Cellular proteome of human MDA-MB-231 and MDA-MB-468 breast cancer cells after protein kinase D inhibition (rows 1–76 of 304)

Whole-cell lysates were prepared from two triple-negative breast cancer lines, the mesenchymal-like MDA-MB-231 and the basal epithelial-like MDA-MB-468. Cells were kept in serum-free medium for 24 h, either untreated or after a pulse of the pan-protein kinase D inhibitor CRT0066101 (2.5 µM for 2 h, or 1 µM for 8 h). Protein kinase D acts at the trans-Golgi network, where it regulates the release of secretory vesicles.

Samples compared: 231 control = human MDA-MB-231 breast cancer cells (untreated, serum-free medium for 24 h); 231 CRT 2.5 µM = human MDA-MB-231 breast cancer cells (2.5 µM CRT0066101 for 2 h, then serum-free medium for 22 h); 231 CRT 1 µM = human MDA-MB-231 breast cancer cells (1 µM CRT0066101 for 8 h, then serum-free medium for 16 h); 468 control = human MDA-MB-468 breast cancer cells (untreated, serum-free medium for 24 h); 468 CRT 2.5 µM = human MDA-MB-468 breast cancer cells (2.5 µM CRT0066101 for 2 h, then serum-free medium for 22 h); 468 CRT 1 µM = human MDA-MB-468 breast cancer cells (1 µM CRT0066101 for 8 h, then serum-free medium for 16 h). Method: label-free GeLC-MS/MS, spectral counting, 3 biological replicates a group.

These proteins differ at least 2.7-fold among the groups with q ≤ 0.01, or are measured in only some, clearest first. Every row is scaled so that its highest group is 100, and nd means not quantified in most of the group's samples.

- Filamin-C (FLNC) [Q14315] [231 control = 100, 231 CRT 2.5 µM = 76, 231 CRT 1 µM = 81, 468 control = 1, 468 CRT 2.5 µM = <1, 468 CRT 1 µM = <1]
- Protein-glutamine gamma-glutamyltransferase 2 (TGM2) [P21980] [231 control = 100, 231 CRT 2.5 µM = 90, 231 CRT 1 µM = 85, 468 control = nd, 468 CRT 2.5 µM = 2, 468 CRT 1 µM = nd]
- Catenin alpha-1 (CTNNA1/CTNNA2/CTNNA3) [P35221] [231 control = 100, 231 CRT 2.5 µM = 74, 231 CRT 1 µM = 79, 468 control = 2, 468 CRT 2.5 µM = 5, 468 CRT 1 µM = 4]
- Integrin alpha-2 (ITGA2) [P17301] [231 control = 100, 231 CRT 2.5 µM = 97, 231 CRT 1 µM = 92, 468 control = 3, 468 CRT 2.5 µM = 2, 468 CRT 1 µM = nd]
- Integrin alpha-3 (ITGA3) [P26006] [231 control = 80, 231 CRT 2.5 µM = 100, 231 CRT 1 µM = 92, 468 control = 3, 468 CRT 2.5 µM = nd, 468 CRT 1 µM = 2]
- LanC-like protein 2 (LANCL2) [Q9NS86] [231 control = 6, 231 CRT 2.5 µM = 5, 231 CRT 1 µM = 5, 468 control = 97, 468 CRT 2.5 µM = 100, 468 CRT 1 µM = 98]
- Aldehyde dehydrogenase 1A1 (ALDH1A1) [P00352] [231 control = 4, 231 CRT 2.5 µM = 4, 231 CRT 1 µM = 4, 468 control = 99, 468 CRT 2.5 µM = 96, 468 CRT 1 µM = 100]
- Neurogenic locus notch homolog protein 3 (NOTCH3) [Q9UM47] [231 control = 4, 231 CRT 2.5 µM = 5, 231 CRT 1 µM = 3, 468 control = 97, 468 CRT 2.5 µM = 89, 468 CRT 1 µM = 100]
- Dystonin (DST) [Q03001] [231 control = 100, 231 CRT 2.5 µM = 87, 231 CRT 1 µM = 94, 468 control = nd, 468 CRT 2.5 µM = 3, 468 CRT 1 µM = nd]
- NACHT, LRR and PYD domains-containing protein 2 (NLRP2/NLRP7) [Q9NX02] [231 control = nd, 231 CRT 2.5 µM = 3, 231 CRT 1 µM = 3, 468 control = 100, 468 CRT 2.5 µM = 83, 468 CRT 1 µM = 100]
- Choline transporter-like protein 2 (SLC44A2) [Q8IWA5] [231 control = 5, 231 CRT 2.5 µM = 3, 231 CRT 1 µM = 7, 468 control = 100, 468 CRT 2.5 µM = 97, 468 CRT 1 µM = 84]
- Argininosuccinate synthase (ASS1) [P00966] [231 control = 5, 231 CRT 2.5 µM = 7, 231 CRT 1 µM = 4, 468 control = 89, 468 CRT 2.5 µM = 100, 468 CRT 1 µM = 95]
- Protein AHNAK2 (AHNAK2) [Q8IVF2] [231 control = 84, 231 CRT 2.5 µM = 87, 231 CRT 1 µM = 100, 468 control = 13, 468 CRT 2.5 µM = 4, 468 CRT 1 µM = 7]
- Spectrin beta chain, non-erythrocytic 2 (SPTBN2) [O15020] [231 control = 4, 231 CRT 2.5 µM = nd, 231 CRT 1 µM = nd, 468 control = 100, 468 CRT 2.5 µM = 85, 468 CRT 1 µM = 90]
- Vimentin (VIM) [P08670] [231 control = 96, 231 CRT 2.5 µM = 100, 231 CRT 1 µM = 96, 468 control = 12, 468 CRT 2.5 µM = 14, 468 CRT 1 µM = 10]
- Myosin-14 (MYH14) [Q7Z406] [231 control = 8, 231 CRT 2.5 µM = 8, 231 CRT 1 µM = 9, 468 control = 94, 468 CRT 2.5 µM = 100, 468 CRT 1 µM = 96]
- Ephrin type-A receptor 2 (EPHA2/EPHA8) [P29317] [231 control = 81, 231 CRT 2.5 µM = 100, 231 CRT 1 µM = 90, 468 control = 5, 468 CRT 2.5 µM = 5, 468 CRT 1 µM = 3]
- Laminin subunit alpha-5 (LAMA5) [O15230] [231 control = 100, 231 CRT 2.5 µM = 97, 231 CRT 1 µM = 96, 468 control = 9, 468 CRT 2.5 µM = 23, 468 CRT 1 µM = 3]
- Gamma-enolase (ENO2) [P09104] [231 control = 88, 231 CRT 2.5 µM = 100, 231 CRT 1 µM = 85, 468 control = 5, 468 CRT 2.5 µM = 9, 468 CRT 1 µM = 4]
- Cellular retinoic acid-binding protein 2 (CRABP2) [P29373] [231 control = 6, 231 CRT 2.5 µM = 6, 231 CRT 1 µM = 8, 468 control = 89, 468 CRT 2.5 µM = 100, 468 CRT 1 µM = 83]
- Unconventional myosin-Id (MYO1D) [O94832] [231 control = nd, 231 CRT 2.5 µM = 5, 231 CRT 1 µM = nd, 468 control = 100, 468 CRT 2.5 µM = 97, 468 CRT 1 µM = 91]
- Protein mono-ADP-ribosyltransferase PARP4 (PARP4) [Q9UKK3] [231 control = 100, 231 CRT 2.5 µM = 81, 231 CRT 1 µM = 91, 468 control = 10, 468 CRT 2.5 µM = 8, 468 CRT 1 µM = 5]
- Protein FAM83H (FAM83H) [Q6ZRV2] [231 control = 5, 231 CRT 2.5 µM = nd, 231 CRT 1 µM = nd, 468 control = 100, 468 CRT 2.5 µM = 93, 468 CRT 1 µM = 88]
- Focal adhesion kinase 1 (PTK2/PTK2B) [Q05397] [231 control = 93, 231 CRT 2.5 µM = 83, 231 CRT 1 µM = 100, 468 control = nd, 468 CRT 2.5 µM = 6, 468 CRT 1 µM = 6]
- Helicase MOV-10 (MOV10) [Q9HCE1] [231 control = 11, 231 CRT 2.5 µM = 6, 231 CRT 1 µM = 10, 468 control = 87, 468 CRT 2.5 µM = 82, 468 CRT 1 µM = 100]
- LIM domain only protein 7 (LMO7) [Q8WWI1] [231 control = 100, 231 CRT 2.5 µM = 89, 231 CRT 1 µM = 84, 468 control = 9, 468 CRT 2.5 µM = 12, 468 CRT 1 µM = 9]
- Pituitary tumor-transforming gene 1 protein-interacting protein (PTTG1IP) [P53801] [231 control = 100, 231 CRT 2.5 µM = 97, 231 CRT 1 µM = 98, 468 control = nd, 468 CRT 2.5 µM = nd, 468 CRT 1 µM = 6]
- Protein NipSnap homolog 2 (NIPSNAP2) [O75323] [231 control = 11, 231 CRT 2.5 µM = 10, 231 CRT 1 µM = 10, 468 control = 100, 468 CRT 2.5 µM = 97, 468 CRT 1 µM = 95]
- Antiviral innate immune response receptor RIG-I (RIGI) [O95786] [231 control = 100, 231 CRT 2.5 µM = 81, 231 CRT 1 µM = 83, 468 control = 5, 468 CRT 2.5 µM = nd, 468 CRT 1 µM = nd]
- BAG family molecular chaperone regulator 3 (BAG3) [O95817] [231 control = 100, 231 CRT 2.5 µM = 89, 231 CRT 1 µM = 86, 468 control = 7, 468 CRT 2.5 µM = 7, 468 CRT 1 µM = 7]
- NPC intracellular cholesterol transporter 1 (NPC1) [O15118] [231 control = 90, 231 CRT 2.5 µM = 83, 231 CRT 1 µM = 100, 468 control = 6, 468 CRT 2.5 µM = nd, 468 CRT 1 µM = nd]
- Syntenin-1 (SDCBP) [O00560] [231 control = 86, 231 CRT 2.5 µM = 88, 231 CRT 1 µM = 100, 468 control = 12, 468 CRT 2.5 µM = 8, 468 CRT 1 µM = 9]
- Cadherin-1 (CDH1) [P12830] [231 control = nd, 231 CRT 2.5 µM = nd, 231 CRT 1 µM = 5, 468 control = 98, 468 CRT 2.5 µM = 70, 468 CRT 1 µM = 100]
- Retinoic acid-induced protein 3 (GPRC5A) [Q8NFJ5] [231 control = 61, 231 CRT 2.5 µM = 100, 231 CRT 1 µM = 83, 468 control = 11, 468 CRT 2.5 µM = 6, 468 CRT 1 µM = 8]
- Receptor-type tyrosine-protein phosphatase F (PTPRF) [P10586] [231 control = 8, 231 CRT 2.5 µM = 8, 231 CRT 1 µM = 9, 468 control = 100, 468 CRT 2.5 µM = 69, 468 CRT 1 µM = 77]
- UDP-glucose 6-dehydrogenase (UGDH) [O60701] [231 control = 90, 231 CRT 2.5 µM = 100, 231 CRT 1 µM = 88, 468 control = 11, 468 CRT 2.5 µM = 5, 468 CRT 1 µM = 8]
- ATP-dependent 6-phosphofructokinase, muscle type (PFKM) [P08237] [231 control = 100, 231 CRT 2.5 µM = 74, 231 CRT 1 µM = 88, 468 control = 10, 468 CRT 2.5 µM = nd, 468 CRT 1 µM = 6]
- Laminin subunit gamma-1 (LAMC1) [P11047] [231 control = 100, 231 CRT 2.5 µM = 81, 231 CRT 1 µM = 100, 468 control = 6, 468 CRT 2.5 µM = 6, 468 CRT 1 µM = 9]
- Epidermal growth factor receptor (EGFR/ERBB2) [P00533] [231 control = 21, 231 CRT 2.5 µM = 21, 231 CRT 1 µM = 21, 468 control = 85, 468 CRT 2.5 µM = 100, 468 CRT 1 µM = 95]
- Carboxypeptidase D (CPD) [O75976] [231 control = 100, 231 CRT 2.5 µM = 68, 231 CRT 1 µM = 92, 468 control = 5, 468 CRT 2.5 µM = 7, 468 CRT 1 µM = 7]
- Rho guanine nucleotide exchange factor 18 (ARHGEF18) [Q6ZSZ5] [231 control = 90, 231 CRT 2.5 µM = 100, 231 CRT 1 µM = 82, 468 control = 8, 468 CRT 2.5 µM = 9, 468 CRT 1 µM = 8]
- Epithelial cell adhesion molecule (EPCAM) [P16422] [231 control = 8, 231 CRT 2.5 µM = 13, 231 CRT 1 µM = 14, 468 control = 93, 468 CRT 2.5 µM = 83, 468 CRT 1 µM = 100]
- SH3 and PX domain-containing protein 2B (SH3PXD2B) [A1X283] [231 control = 7, 231 CRT 2.5 µM = 9, 231 CRT 1 µM = 7, 468 control = 100, 468 CRT 2.5 µM = 91, 468 CRT 1 µM = 90]
- Neuropilin-1 (NRP1) [O14786] [231 control = 92, 231 CRT 2.5 µM = 100, 231 CRT 1 µM = 97, 468 control = 10, 468 CRT 2.5 µM = 10, 468 CRT 1 µM = 10]
- Inositol-3-phosphate synthase 1 (ISYNA1) [Q9NPH2] [231 control = 6, 231 CRT 2.5 µM = 6, 231 CRT 1 µM = nd, 468 control = 90, 468 CRT 2.5 µM = 100, 468 CRT 1 µM = 98]
- Protein S100-A8 (S100A8) [P05109] [231 control = 7, 231 CRT 2.5 µM = 12, 231 CRT 1 µM = 6, 468 control = 100, 468 CRT 2.5 µM = 95, 468 CRT 1 µM = 76]
- CUB domain-containing protein 1 (CDCP1) [Q9H5V8] [231 control = 100, 231 CRT 2.5 µM = 81, 231 CRT 1 µM = 99, 468 control = 6, 468 CRT 2.5 µM = 31, 468 CRT 1 µM = 12]
- Nucleoredoxin (NXN) [Q6DKJ4] [231 control = 72, 231 CRT 2.5 µM = 100, 231 CRT 1 µM = 90, 468 control = nd, 468 CRT 2.5 µM = 8, 468 CRT 1 µM = 7]
- F-actin-uncapping protein LRRC16A (CARMIL1) [Q5VZK9] [231 control = 18, 231 CRT 2.5 µM = 10, 231 CRT 1 µM = 21, 468 control = 95, 468 CRT 2.5 µM = 83, 468 CRT 1 µM = 100]
- Integrin beta-1 (ITGB1) [P05556] [231 control = 100, 231 CRT 2.5 µM = 93, 231 CRT 1 µM = 97, 468 control = 18, 468 CRT 2.5 µM = 14, 468 CRT 1 µM = 16]
- Protein NDRG1 (NDRG1) [Q92597] [231 control = 100, 231 CRT 2.5 µM = 85, 231 CRT 1 µM = 81, 468 control = 8, 468 CRT 2.5 µM = nd, 468 CRT 1 µM = nd]
- Protein S100-A9 (S100A9) [P06702] [231 control = 9, 231 CRT 2.5 µM = nd, 231 CRT 1 µM = 9, 468 control = 100, 468 CRT 2.5 µM = 89, 468 CRT 1 µM = 76]
- Annexin A6 (ANXA6) [P08133] [231 control = 91, 231 CRT 2.5 µM = 79, 231 CRT 1 µM = 100, 468 control = 16, 468 CRT 2.5 µM = 15, 468 CRT 1 µM = 20]
- Rho GTPase-activating protein 17 (ARHGAP17) [Q68EM7] [231 control = 100, 231 CRT 2.5 µM = 82, 231 CRT 1 µM = 70, 468 control = 7, 468 CRT 2.5 µM = 11, 468 CRT 1 µM = 14]
- Ubiquitin-like protein ISG15 (ISG15) [P05161] [231 control = 94, 231 CRT 2.5 µM = 83, 231 CRT 1 µM = 100, 468 control = 11, 468 CRT 2.5 µM = 11, 468 CRT 1 µM = 8]
- Integrin alpha-6 (ITGA6) [P23229] [231 control = 100, 231 CRT 2.5 µM = 81, 231 CRT 1 µM = 89, 468 control = 19, 468 CRT 2.5 µM = 13, 468 CRT 1 µM = 18]
- Guanine nucleotide-binding protein G(i) subunit alpha-2 (GNAI2/GNAT1/GNAT2/…) [P04899] [231 control = 93, 231 CRT 2.5 µM = 90, 231 CRT 1 µM = 100, 468 control = 23, 468 CRT 2.5 µM = 24, 468 CRT 1 µM = 18]
- HEAT repeat-containing protein 3 (HEATR3) [Q7Z4Q2] [231 control = 10, 231 CRT 2.5 µM = 6, 231 CRT 1 µM = 7, 468 control = 87, 468 CRT 2.5 µM = 49, 468 CRT 1 µM = 100]
- Laminin subunit beta-2 (LAMB2/LAMB4) [P55268] [231 control = 100, 231 CRT 2.5 µM = 86, 231 CRT 1 µM = 77, 468 control = 5, 468 CRT 2.5 µM = 6, 468 CRT 1 µM = 5]
- Caveolae-associated protein 1 (CAVIN1) [Q6NZI2] [231 control = 97, 231 CRT 2.5 µM = 100, 231 CRT 1 µM = 90, 468 control = 13, 468 CRT 2.5 µM = 18, 468 CRT 1 µM = 14]
- Integrin beta-4 (ITGB4) [P16144] [231 control = 91, 231 CRT 2.5 µM = 86, 231 CRT 1 µM = 100, 468 control = 17, 468 CRT 2.5 µM = 15, 468 CRT 1 µM = 13]
- Protein kinase C and casein kinase substrate in neurons protein 3 (PACSIN3) [Q9UKS6] [231 control = 11, 231 CRT 2.5 µM = nd, 231 CRT 1 µM = 9, 468 control = 100, 468 CRT 2.5 µM = 99, 468 CRT 1 µM = 87]
- Solute carrier family 12 member 2 (SLC12A2/SLC12A1) [P55011] [231 control = 9, 231 CRT 2.5 µM = 18, 231 CRT 1 µM = 9, 468 control = 100, 468 CRT 2.5 µM = 75, 468 CRT 1 µM = 73]
- Protein S100-A14 (S100A14) [Q9HCY8] [231 control = 10, 231 CRT 2.5 µM = 11, 231 CRT 1 µM = 12, 468 control = 86, 468 CRT 2.5 µM = 100, 468 CRT 1 µM = 88]
- Prolyl 4-hydroxylase subunit alpha-1 (P4HA1) [P13674] [231 control = 100, 231 CRT 2.5 µM = 65, 231 CRT 1 µM = 62, 468 control = 13, 468 CRT 2.5 µM = 9, 468 CRT 1 µM = 14]
- Utrophin (UTRN) [P46939] [231 control = 100, 231 CRT 2.5 µM = 89, 231 CRT 1 µM = 82, 468 control = 14, 468 CRT 2.5 µM = 19, 468 CRT 1 µM = 16]
- Methanethiol oxidase (SELENBP1) [Q13228] [231 control = 11, 231 CRT 2.5 µM = 8, 231 CRT 1 µM = 10, 468 control = 67, 468 CRT 2.5 µM = 79, 468 CRT 1 µM = 100]
- Methylthioribose-1-phosphate isomerase (MRI1) [Q9BV20] [231 control = nd, 231 CRT 2.5 µM = 8, 231 CRT 1 µM = nd, 468 control = 100, 468 CRT 2.5 µM = 86, 468 CRT 1 µM = 75]
- DNA (cytosine-5)-methyltransferase 1 (DNMT1) [P26358] [231 control = 30, 231 CRT 2.5 µM = 25, 231 CRT 1 µM = 26, 468 control = 88, 468 CRT 2.5 µM = 100, 468 CRT 1 µM = 98]
- Ferritin heavy chain (FTH1) [P02794] [231 control = 39, 231 CRT 2.5 µM = 98, 231 CRT 1 µM = 100, 468 control = 11, 468 CRT 2.5 µM = 15, 468 CRT 1 µM = 10]
- Desmoplakin (DSP) [P15924] [231 control = 20, 231 CRT 2.5 µM = 21, 231 CRT 1 µM = 20, 468 control = 89, 468 CRT 2.5 µM = 97, 468 CRT 1 µM = 100]
- Serine/threonine-protein kinase OSR1 (OXSR1) [O95747] [231 control = 98, 231 CRT 2.5 µM = 100, 231 CRT 1 µM = 80, 468 control = 8, 468 CRT 2.5 µM = 8, 468 CRT 1 µM = 14]
- Protein unc-13 homolog D (UNC13D) [Q70J99] [231 control = 96, 231 CRT 2.5 µM = 92, 231 CRT 1 µM = 100, 468 control = 26, 468 CRT 2.5 µM = 14, 468 CRT 1 µM = 23]
- Ubiquitin-protein ligase E3C (UBE3C) [Q15386] [231 control = 94, 231 CRT 2.5 µM = 100, 231 CRT 1 µM = 98, 468 control = 8, 468 CRT 2.5 µM = 9, 468 CRT 1 µM = nd]
- Interleukin-18 (IL18) [Q14116] [231 control = 57, 231 CRT 2.5 µM = 91, 231 CRT 1 µM = 100, 468 control = 23, 468 CRT 2.5 µM = 11, 468 CRT 1 µM = 20]
- Isocitrate dehydrogenase [NADP], mitochondrial (IDH2) [P48735] [231 control = 20, 231 CRT 2.5 µM = 15, 231 CRT 1 µM = 16, 468 control = 94, 468 CRT 2.5 µM = 100, 468 CRT 1 µM = 84]

The strongest differences reflect cell-line identity. Vimentin, transglutaminase 2, filamin-C and integrins α2 and α3 are high in MDA-MB-231, while ALDH1A1, CRABP2, myosin-14 and NOTCH3 are high in MDA-MB-468. Alpha-catenin is barely detected in MDA-MB-468, a line known to lack it.